## Whole-cell proteome of Francisella novicida U112 parental strain and mtvS1 nonsense mutant in exponential and stationary phase

Francisella novicida U112 and an mtvS1 nonsense mutant were grown in brain heart infusion broth with cysteine. Exponential-phase cells were harvested at low density while still rod-shaped, and stationary-phase cells after overnight growth, when they had become more coccoid. MtvS1 is a small protein that binds RNA polymerase and is proposed to act as a noncanonical alternative sigma factor. It is needed for stationary-phase induction of the type V-A CRISPR-Cas system (Cas12) and of many other genes. The mutant carries stop codons early in the mtvS1 coding sequence, so no functional protein is made.

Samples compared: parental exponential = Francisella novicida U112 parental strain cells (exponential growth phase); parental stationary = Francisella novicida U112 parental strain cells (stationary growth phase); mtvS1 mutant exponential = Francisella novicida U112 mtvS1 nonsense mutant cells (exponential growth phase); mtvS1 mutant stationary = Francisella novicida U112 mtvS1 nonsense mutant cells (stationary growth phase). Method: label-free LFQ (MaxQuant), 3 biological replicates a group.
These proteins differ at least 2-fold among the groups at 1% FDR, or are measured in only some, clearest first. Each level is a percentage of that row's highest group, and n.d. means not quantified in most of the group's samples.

FTN_1769 Heat shock protein, HSP20 family [parental exponential = 3, parental stationary = 81, mtvS1 mutant exponential = 3, mtvS1 mutant stationary = 100]
FTN_1684 Pyridoxal-dependent decarboxylase [parental exponential = 9, parental stationary = 95, mtvS1 mutant exponential = 34, mtvS1 mutant stationary = 100]
frgA Siderophore biosynthesis protein [parental exponential = 9, parental stationary = 87, mtvS1 mutant exponential = 30, mtvS1 mutant stationary = 100]
fadA acetyl-CoA C-acyltransferase [parental exponential = 22, parental stationary = 100, mtvS1 mutant exponential = 19, mtvS1 mutant stationary = 79]
FTN_1021 Phosphoribosyl-AMP cyclohydrolase [parental exponential = 11, parental stationary = 100, mtvS1 mutant exponential = 38, mtvS1 mutant stationary = 86]
FTN_1438 Bifunctional protein: 3-hydroxacyl-CoA dehydrogenase/acyl-CoA-binding protein [parental exponential = 21, parental stationary = 100, mtvS1 mutant exponential = 19, mtvS1 mutant stationary = 81]
clpB Chaperone protein ClpB [parental exponential = 18, parental stationary = 79, mtvS1 mutant exponential = 21, mtvS1 mutant stationary = 100]
fadE Acyl-coenzyme A dehydrogenase [parental exponential = 25, parental stationary = 92, mtvS1 mutant exponential = 22, mtvS1 mutant stationary = 100]
FTN_0037 Uncharacterized protein [parental exponential = 100, parental stationary = 20, mtvS1 mutant exponential = 76, mtvS1 mutant stationary = 26]
FTN_0643 Uncharacterized protein [parental exponential = 27, parental stationary = 100, mtvS1 mutant exponential = 27, mtvS1 mutant stationary = 92]
pyrC Dihydroorotase [parental exponential = 25, parental stationary = 100, mtvS1 mutant exponential = 38, mtvS1 mutant stationary = 98]
FTN_0391 LemA-like protein [parental exponential = 16, parental stationary = 56, mtvS1 mutant exponential = 20, mtvS1 mutant stationary = 100]
cspC Cold shock protein, DNA-binding [parental exponential = 100, parental stationary = 26, mtvS1 mutant exponential = 81, mtvS1 mutant stationary = 38]
FTN_1362 Uncharacterized protein [parental exponential = 77, parental stationary = n.d., mtvS1 mutant exponential = 100, mtvS1 mutant stationary = 19]
ubiF 2-octaprenyl-3-methyl-6-methoxy-1,4-benzoquinol hydroxylase [parental exponential = 94, parental stationary = 100, mtvS1 mutant exponential = 21, mtvS1 mutant stationary = 42]
pheT Phenylalanine--tRNA ligase beta subunit [parental exponential = 100, parental stationary = 75, mtvS1 mutant exponential = 50, mtvS1 mutant stationary = 36]
FTN_0893 Uncharacterized protein [parental exponential = 46, parental stationary = 100, mtvS1 mutant exponential = 34, mtvS1 mutant stationary = 58]
iglC Intracellular growth locus protein C [parental exponential = 35, parental stationary = 94, mtvS1 mutant exponential = 40, mtvS1 mutant stationary = 100]
pgm phosphoglucomutase (alpha-D-glucose-1,6-bisphosphate-dependent) [parental exponential = 37, parental stationary = 100, mtvS1 mutant exponential = 36, mtvS1 mutant stationary = 82]
groES Co-chaperonin GroES [parental exponential = 33, parental stationary = 98, mtvS1 mutant exponential = 36, mtvS1 mutant stationary = 100]
ispB Octaprenyl diphosphate synthase [parental exponential = 75, parental stationary = 100, mtvS1 mutant exponential = 36, mtvS1 mutant stationary = 53]
gcvT Aminomethyltransferase [parental exponential = 38, parental stationary = 100, mtvS1 mutant exponential = 37, mtvS1 mutant stationary = 98]
FTN_0359 Short-chain alcohol dehydrogenase-like dehydrogenase [parental exponential = 28, parental stationary = 100, mtvS1 mutant exponential = 20, mtvS1 mutant stationary = 76]
FTN_1451 Uncharacterized protein [parental exponential = 36, parental stationary = 97, mtvS1 mutant exponential = 45, mtvS1 mutant stationary = 100]
FTN_0850 Transcriptional regulator [parental exponential = 33, parental stationary = 93, mtvS1 mutant exponential = 38, mtvS1 mutant stationary = 100]
bcp thioredoxin-dependent peroxiredoxin [parental exponential = 39, parental stationary = 100, mtvS1 mutant exponential = 46, mtvS1 mutant stationary = 86]
fadD Long-chain-fatty-acid--CoA ligase [parental exponential = 27, parental stationary = 100, mtvS1 mutant exponential = 30, mtvS1 mutant stationary = 99]
pheS Phenylalanine--tRNA ligase alpha subunit [parental exponential = 100, parental stationary = 73, mtvS1 mutant exponential = 50, mtvS1 mutant stationary = 38]
ipdC Indolepyruvate decarboxylase [parental exponential = 38, parental stationary = 100, mtvS1 mutant exponential = 43, mtvS1 mutant stationary = 93]
iglB Intracellular growth locus protein B [parental exponential = 40, parental stationary = 99, mtvS1 mutant exponential = 44, mtvS1 mutant stationary = 100]
FTN_1261 Uncharacterized protein [parental exponential = 28, parental stationary = 63, mtvS1 mutant exponential = 40, mtvS1 mutant stationary = 100]
FTN_1618 Uncharacterized protein [parental exponential = 38, parental stationary = 95, mtvS1 mutant exponential = 38, mtvS1 mutant stationary = 100]
FTN_1235 Uncharacterized protein [parental exponential = 70, parental stationary = 100, mtvS1 mutant exponential = 38, mtvS1 mutant stationary = 51]
dcd dCTP deaminase [parental exponential = 100, parental stationary = 83, mtvS1 mutant exponential = 51, mtvS1 mutant stationary = 41]
sdaA L-serine dehydratase [parental exponential = 42, parental stationary = 100, mtvS1 mutant exponential = 41, mtvS1 mutant stationary = 91]
iglA Intracellular growth locus protein A [parental exponential = 42, parental stationary = 99, mtvS1 mutant exponential = 46, mtvS1 mutant stationary = 100]
ansB Periplasmic L-asparaginase II [parental exponential = 100, parental stationary = 26, mtvS1 mutant exponential = 33, mtvS1 mutant stationary = 19]
uspA Universal stress protein [parental exponential = 42, parental stationary = 100, mtvS1 mutant exponential = 44, mtvS1 mutant stationary = 97]
ubiH 2-octaprenyl-6-methoxyphenyl hydroxylase [parental exponential = 99, parental stationary = 100, mtvS1 mutant exponential = 41, mtvS1 mutant stationary = 27]
cspA Cold shock protein, DNA-binding [parental exponential = 100, parental stationary = n.d., mtvS1 mutant exponential = 95, mtvS1 mutant stationary = 16]
ruvB Holliday junction branch migration complex subunit RuvB [parental exponential = 89, parental stationary = 100, mtvS1 mutant exponential = 43, mtvS1 mutant stationary = 51]
FTN_0957 Short chain dehydrogenase [parental exponential = 89, parental stationary = 31, mtvS1 mutant exponential = 100, mtvS1 mutant stationary = 28]
FTN_1741 Uncharacterized protein [parental exponential = 40, parental stationary = 100, mtvS1 mutant exponential = 38, mtvS1 mutant stationary = 78]
cydA Cytochrome bd-I terminal oxidase subunit I [parental exponential = 100, parental stationary = 32, mtvS1 mutant exponential = 70, mtvS1 mutant stationary = 26]
FTN_0225 Uncharacterized protein [parental exponential = 40, parental stationary = 100, mtvS1 mutant exponential = 47, mtvS1 mutant stationary = 90]
FTN_0911 Glycosyl hydrolases family 31 protein [parental exponential = 100, parental stationary = 81, mtvS1 mutant exponential = 50, mtvS1 mutant stationary = 44]
frr Ribosome-recycling factor [parental exponential = 100, parental stationary = 47, mtvS1 mutant exponential = 88, mtvS1 mutant stationary = 44]
FTN_0677 Uncharacterized protein [parental exponential = 35, parental stationary = 100, mtvS1 mutant exponential = 56, mtvS1 mutant stationary = 83]
ostA2 LPS-assembly protein LptD [parental exponential = 100, parental stationary = 29, mtvS1 mutant exponential = 96, mtvS1 mutant stationary = 50]
FTN_0921 Peptidyl-prolyl cis-trans isomerase [parental exponential = 100, parental stationary = 73, mtvS1 mutant exponential = 51, mtvS1 mutant stationary = 43]
guaA GMP synthase [glutamine-hydrolyzing] [parental exponential = 100, parental stationary = 88, mtvS1 mutant exponential = 51, mtvS1 mutant stationary = 46]
bfr Bacterioferritin [parental exponential = 39, parental stationary = 98, mtvS1 mutant exponential = 48, mtvS1 mutant stationary = 100]
FTN_0908 UPF0250 protein FTN_0908 [parental exponential = 82, parental stationary = 100, mtvS1 mutant exponential = 43, mtvS1 mutant stationary = 48]
FTN_0169 UPF0114 protein FTN_0169 [parental exponential = 41, parental stationary = 96, mtvS1 mutant exponential = 47, mtvS1 mutant stationary = 100]
groEL Chaperonin GroEL [parental exponential = 42, parental stationary = 100, mtvS1 mutant exponential = 44, mtvS1 mutant stationary = 99]
dxs 1-deoxy-D-xylulose-5-phosphate synthase [parental exponential = 100, parental stationary = 74, mtvS1 mutant exponential = 44, mtvS1 mutant stationary = 40]
bglX beta-N-acetylhexosaminidase [parental exponential = 41, parental stationary = 92, mtvS1 mutant exponential = 41, mtvS1 mutant stationary = 100]
dnaG DNA primase [parental exponential = 100, parental stationary = 77, mtvS1 mutant exponential = 55, mtvS1 mutant stationary = 43]
FTN_0907 serine-type D-Ala-D-Ala carboxypeptidase [parental exponential = 77, parental stationary = 100, mtvS1 mutant exponential = 45, mtvS1 mutant stationary = 54]
FTN_0890 Uncharacterized protein [parental exponential = 76, parental stationary = 100, mtvS1 mutant exponential = 42, mtvS1 mutant stationary = 52]
carB Carbamoyl phosphate synthase large chain [parental exponential = 48, parental stationary = 100, mtvS1 mutant exponential = 46, mtvS1 mutant stationary = 100]
yrbI 3-deoxy-D-manno-octulosonate 8-phosphate phosphatase KdsC [parental exponential = 83, parental stationary = 100, mtvS1 mutant exponential = 43, mtvS1 mutant stationary = 49]
yhbG Lipopolysaccharide export system ATP-binding protein LptB [parental exponential = 100, parental stationary = 83, mtvS1 mutant exponential = 43, mtvS1 mutant stationary = 43]
glgC Glucose-1-phosphate adenylyltransferase [parental exponential = 50, parental stationary = 100, mtvS1 mutant exponential = 43, mtvS1 mutant stationary = 82]
cphA Cyanophycin synthetase [parental exponential = 49, parental stationary = 100, mtvS1 mutant exponential = 46, mtvS1 mutant stationary = 84]
ndh NADH:ubiquinone reductase (non-electrogenic) [parental exponential = 27, parental stationary = 100, mtvS1 mutant exponential = 40, mtvS1 mutant stationary = 68]
FTN_0094 Transcriptional regulator, LysR family [parental exponential = 47, parental stationary = 100, mtvS1 mutant exponential = 41, mtvS1 mutant stationary = 87]
FTN_0151 ABC-type nitrate/sulfonate/bicarbonate transport system, ATPase component [parental exponential = 29, parental stationary = 35, mtvS1 mutant exponential = 100, mtvS1 mutant stationary = 26]
FTN_0819 2-amino-4-hydroxy-6-hydroxymethyldihydropteridine pyrophosphokinase [parental exponential = 41, parental stationary = 77, mtvS1 mutant exponential = 45, mtvS1 mutant stationary = 100]
ppa Inorganic pyrophosphatase [parental exponential = 71, parental stationary = 100, mtvS1 mutant exponential = 36, mtvS1 mutant stationary = 46]
FTN_0973 Peroxiredoxin of the AhpC/TSA family [parental exponential = 47, parental stationary = 100, mtvS1 mutant exponential = 54, mtvS1 mutant stationary = 92]
pyrH Uridylate kinase [parental exponential = 100, parental stationary = 46, mtvS1 mutant exponential = 84, mtvS1 mutant stationary = 42]
gcvH Glycine cleavage system H protein [parental exponential = 40, parental stationary = 100, mtvS1 mutant exponential = 39, mtvS1 mutant stationary = 80]
truA tRNA pseudouridine synthase A [parental exponential = 100, parental stationary = 83, mtvS1 mutant exponential = 48, mtvS1 mutant stationary = 41]
FTN_0067 Uncharacterized protein [parental exponential = 100, parental stationary = 21, mtvS1 mutant exponential = 63, mtvS1 mutant stationary = 28]
FTN_0477 Uncharacterized protein [parental exponential = 46, parental stationary = 99, mtvS1 mutant exponential = 61, mtvS1 mutant stationary = 100]
gcvPB Probable glycine dehydrogenase (decarboxylating) subunit 2 [parental exponential = 48, parental stationary = 100, mtvS1 mutant exponential = 51, mtvS1 mutant stationary = 93]
FTN_1016 Uncharacterized protein [parental exponential = 47, parental stationary = 95, mtvS1 mutant exponential = 54, mtvS1 mutant stationary = 100]
rpoD RNA polymerase sigma factor RpoD [parental exponential = 100, parental stationary = 73, mtvS1 mutant exponential = 57, mtvS1 mutant stationary = 48]
FTN_0471 NADPH-dependent FMN reductase [parental exponential = 82, parental stationary = 45, mtvS1 mutant exponential = 100, mtvS1 mutant stationary = 57]
FTN_0892 Short chain dehydrogenase [parental exponential = 92, parental stationary = 100, mtvS1 mutant exponential = 45, mtvS1 mutant stationary = 54]
glgA Glycogen synthase [parental exponential = 53, parental stationary = 100, mtvS1 mutant exponential = 47, mtvS1 mutant stationary = 92]
pdpD Uncharacterized protein [parental exponential = 41, parental stationary = 100, mtvS1 mutant exponential = 42, mtvS1 mutant stationary = 96]
FTN_1276 Membrane fusion protein [parental exponential = 100, parental stationary = 32, mtvS1 mutant exponential = 92, mtvS1 mutant stationary = 56]
FTN_0915 Uncharacterized protein [parental exponential = 100, parental stationary = 75, mtvS1 mutant exponential = 55, mtvS1 mutant stationary = 46]
htpG Chaperone protein HtpG [parental exponential = 49, parental stationary = 95, mtvS1 mutant exponential = 60, mtvS1 mutant stationary = 100]
FTN_1296 Ribosome hibernation promoting factor [parental exponential = 51, parental stationary = 100, mtvS1 mutant exponential = 46, mtvS1 mutant stationary = 100]
FTN_1049 Oxidoreductase [parental exponential = 49, parental stationary = 100, mtvS1 mutant exponential = 61, mtvS1 mutant stationary = 96]
galU UTP--glucose-1-phosphate uridylyltransferase [parental exponential = 55, parental stationary = 100, mtvS1 mutant exponential = 48, mtvS1 mutant stationary = 92]
FTN_0919 Thioesterase [parental exponential = 85, parental stationary = 100, mtvS1 mutant exponential = 48, mtvS1 mutant stationary = 47]
FTN_0958 Glutathione-dependent peroxiredoxin [parental exponential = 100, parental stationary = 35, mtvS1 mutant exponential = 92, mtvS1 mutant stationary = 33]
FTN_0866 UPF0301 protein FTN_0866 [parental exponential = 100, parental stationary = 35, mtvS1 mutant exponential = 92, mtvS1 mutant stationary = 48]
FTN_0881 Fe2+/Zn2+ uptake regulator protein [parental exponential = 80, parental stationary = 100, mtvS1 mutant exponential = 36, mtvS1 mutant stationary = 50]
deaD ATP-dependent RNA helicase DeaD [parental exponential = 92, parental stationary = 43, mtvS1 mutant exponential = 100, mtvS1 mutant stationary = 47]
ttcA1 tRNA-cytidine(32) 2-sulfurtransferase 1 [parental exponential = 100, parental stationary = 89, mtvS1 mutant exponential = 62, mtvS1 mutant stationary = 48]
FTN_0864 Uncharacterized protein [parental exponential = 94, parental stationary = 32, mtvS1 mutant exponential = 100, mtvS1 mutant stationary = 28]
cydB Cytochrome bd-I terminal oxidase subunit II [parental exponential = 100, parental stationary = 38, mtvS1 mutant exponential = 72, mtvS1 mutant stationary = 35]
FTN_1383 Carbon-nitrogen hydrolase [parental exponential = 48, parental stationary = 100, mtvS1 mutant exponential = 57, mtvS1 mutant stationary = 100]
FTN_0785 Isochorismatase family protein [parental exponential = 37, parental stationary = 100, mtvS1 mutant exponential = 28, mtvS1 mutant stationary = 61]
FTN_0903 Uncharacterized protein [parental exponential = 91, parental stationary = 100, mtvS1 mutant exponential = 49, mtvS1 mutant stationary = 54]
FTN_0721 Uncharacterized protein [parental exponential = 26, parental stationary = 81, mtvS1 mutant exponential = 38, mtvS1 mutant stationary = 100]
FTN_1531 Uncharacterized protein [parental exponential = 43, parental stationary = 100, mtvS1 mutant exponential = 51, mtvS1 mutant stationary = 95]
hemH Ferrochelatase [parental exponential = 87, parental stationary = 44, mtvS1 mutant exponential = 100, mtvS1 mutant stationary = 61]
pyrF Orotidine 5-phosphate decarboxylase [parental exponential = 50, parental stationary = 99, mtvS1 mutant exponential = 52, mtvS1 mutant stationary = 100]
FTN_1300 Transcriptional regulator, LysR family [parental exponential = 59, parental stationary = 100, mtvS1 mutant exponential = 41, mtvS1 mutant stationary = 95]
FTN_0808 Acetoacetate decarboxylase [parental exponential = 53, parental stationary = 100, mtvS1 mutant exponential = 48, mtvS1 mutant stationary = 82]
hslR Heat shock protein 15 [parental exponential = 49, parental stationary = 100, mtvS1 mutant exponential = 59, mtvS1 mutant stationary = 99]
FTN_0040 Uncharacterized protein [parental exponential = 87, parental stationary = 42, mtvS1 mutant exponential = 100, mtvS1 mutant stationary = 52]
apaH bis(5-nucleosyl)-tetraphosphatase (symmetrical) [parental exponential = 54, parental stationary = 100, mtvS1 mutant exponential = 50, mtvS1 mutant stationary = 95]
FTN_0714 PKD/Chitinase domain-containing protein [parental exponential = 92, parental stationary = 42, mtvS1 mutant exponential = 100, mtvS1 mutant stationary = 56]
FTN_0439 Uncharacterized protein [parental exponential = 54, parental stationary = 84, mtvS1 mutant exponential = 47, mtvS1 mutant stationary = 100]
FTN_1734 Uncharacterized protein [parental exponential = 68, parental stationary = 43, mtvS1 mutant exponential = 100, mtvS1 mutant stationary = 57]
FTN_0925 Uncharacterized protein [parental exponential = 100, parental stationary = 56, mtvS1 mutant exponential = 49, mtvS1 mutant stationary = 43]
FTN_0444 Uncharacterized protein [parental exponential = 100, parental stationary = 32, mtvS1 mutant exponential = 85, mtvS1 mutant stationary = 80]
FTN_0047 Uncharacterized protein [parental exponential = 100, parental stationary = 64, mtvS1 mutant exponential = 95, mtvS1 mutant stationary = 49]
FTN_0878 Uncharacterized protein [parental exponential = 44, parental stationary = 100, mtvS1 mutant exponential = 45, mtvS1 mutant stationary = 70]
sodC Superoxide dismutase [parental exponential = 46, parental stationary = 100, mtvS1 mutant exponential = 53, mtvS1 mutant stationary = 88]
FTN_0117 Ferredoxin [parental exponential = 49, parental stationary = 100, mtvS1 mutant exponential = 62, mtvS1 mutant stationary = 99]
naoX Uncharacterized NAD(FAD)-dependent dehydrogenase [parental exponential = 49, parental stationary = 100, mtvS1 mutant exponential = 51, mtvS1 mutant stationary = 87]
FTN_0901 Isomerase [parental exponential = 96, parental stationary = 100, mtvS1 mutant exponential = 50, mtvS1 mutant stationary = 50]
nnrD Bifunctional NAD(P)H-hydrate repair enzyme [parental exponential = 42, parental stationary = 100, mtvS1 mutant exponential = 31, mtvS1 mutant stationary = 87]
FTN_1022 Uncharacterized protein [parental exponential = 42, parental stationary = 100, mtvS1 mutant exponential = 83, mtvS1 mutant stationary = 95]
FTN_0817 Uncharacterized protein [parental exponential = 47, parental stationary = 81, mtvS1 mutant exponential = 59, mtvS1 mutant stationary = 100]
FTN_1167 Uncharacterized protein [parental exponential = 52, parental stationary = 100, mtvS1 mutant exponential = 45, mtvS1 mutant stationary = 74]
FTN_0566 Mechanosensitive ion channel protein [parental exponential = 100, parental stationary = 54, mtvS1 mutant exponential = 86, mtvS1 mutant stationary = 48]
FTN_1516 Uncharacterized protein [parental exponential = 53, parental stationary = 100, mtvS1 mutant exponential = 48, mtvS1 mutant stationary = 93]
FTN_0032 Uncharacterized protein [parental exponential = 47, parental stationary = 76, mtvS1 mutant exponential = 47, mtvS1 mutant stationary = 100]
xseA Exodeoxyribonuclease 7 large subunit [parental exponential = 52, parental stationary = 100, mtvS1 mutant exponential = 48, mtvS1 mutant stationary = 88]
FTN_1277 Outer membrane efflux protein [parental exponential = 100, parental stationary = 42, mtvS1 mutant exponential = 87, mtvS1 mutant stationary = 55]
selO Protein adenylyltransferase SelO [parental exponential = 47, parental stationary = 87, mtvS1 mutant exponential = 57, mtvS1 mutant stationary = 100]
FTN_1442 Uncharacterized protein [parental exponential = 45, parental stationary = 80, mtvS1 mutant exponential = 60, mtvS1 mutant stationary = 100]
FTN_1134 Uncharacterized protein [parental exponential = 88, parental stationary = 100, mtvS1 mutant exponential = 42, mtvS1 mutant stationary = 79]
FTN_0940 Uncharacterized protein [parental exponential = 100, parental stationary = n.d., mtvS1 mutant exponential = 50, mtvS1 mutant stationary = 33]
FTN_0072 LPS fatty acid acyltransferase [parental exponential = 100, parental stationary = 45, mtvS1 mutant exponential = 95, mtvS1 mutant stationary = 64]
FTN_0939 Uncharacterized protein [parental exponential = 100, parental stationary = 44, mtvS1 mutant exponential = 65, mtvS1 mutant stationary = n.d.]
yidC Membrane protein insertase YidC [parental exponential = 96, parental stationary = 45, mtvS1 mutant exponential = 100, mtvS1 mutant stationary = 76]
FTN_1697 Galactose mutarotase [parental exponential = 55, parental stationary = 100, mtvS1 mutant exponential = 45, mtvS1 mutant stationary = 99]
katG Catalase-peroxidase [parental exponential = 100, parental stationary = 47, mtvS1 mutant exponential = 74, mtvS1 mutant stationary = 39]
FTN_0620 Major facilitator superfamily (MFS) transport protein [parental exponential = 48, parental stationary = 100, mtvS1 mutant exponential = 60, mtvS1 mutant stationary = 96]
FTN_1073 Endonuclease [parental exponential = 100, parental stationary = 48, mtvS1 mutant exponential = 81, mtvS1 mutant stationary = 61]
FTN_1103 Bacterial lipoprotein FTN_1103 [parental exponential = 45, parental stationary = 52, mtvS1 mutant exponential = 62, mtvS1 mutant stationary = 100]
atpE ATP synthase subunit c [parental exponential = 100, parental stationary = 49, mtvS1 mutant exponential = 54, mtvS1 mutant stationary = 69]
secG Protein-export membrane protein SecG [parental exponential = 84, parental stationary = n.d., mtvS1 mutant exponential = 100, mtvS1 mutant stationary = n.d.]
FTN_1238 YecA family protein [parental exponential = 90, parental stationary = 100, mtvS1 mutant exponential = n.d., mtvS1 mutant stationary = n.d.]
FTN_0287 type I site-specific deoxyribonuclease [parental exponential = 100, parental stationary = n.d., mtvS1 mutant exponential = n.d., mtvS1 mutant stationary = n.d.]

In both strains, stationary phase brings up stress chaperones (an HSP20-family protein, ClpB, GroES), fatty acid β-oxidation enzymes (FadA, FadE, FadD and a bifunctional hydroxyacyl-CoA dehydrogenase), the siderophore biosynthesis protein FrgA, and the pathogenicity island proteins IglB and IglC. The cold shock protein CspC and a glutathione-dependent peroxiredoxin peak instead in exponential phase. A few proteins, such as the ubiquinone biosynthesis enzymes UbiF and IspB, are lower in the mutant in both phases, which may reflect MtvS1 function or differences between strains.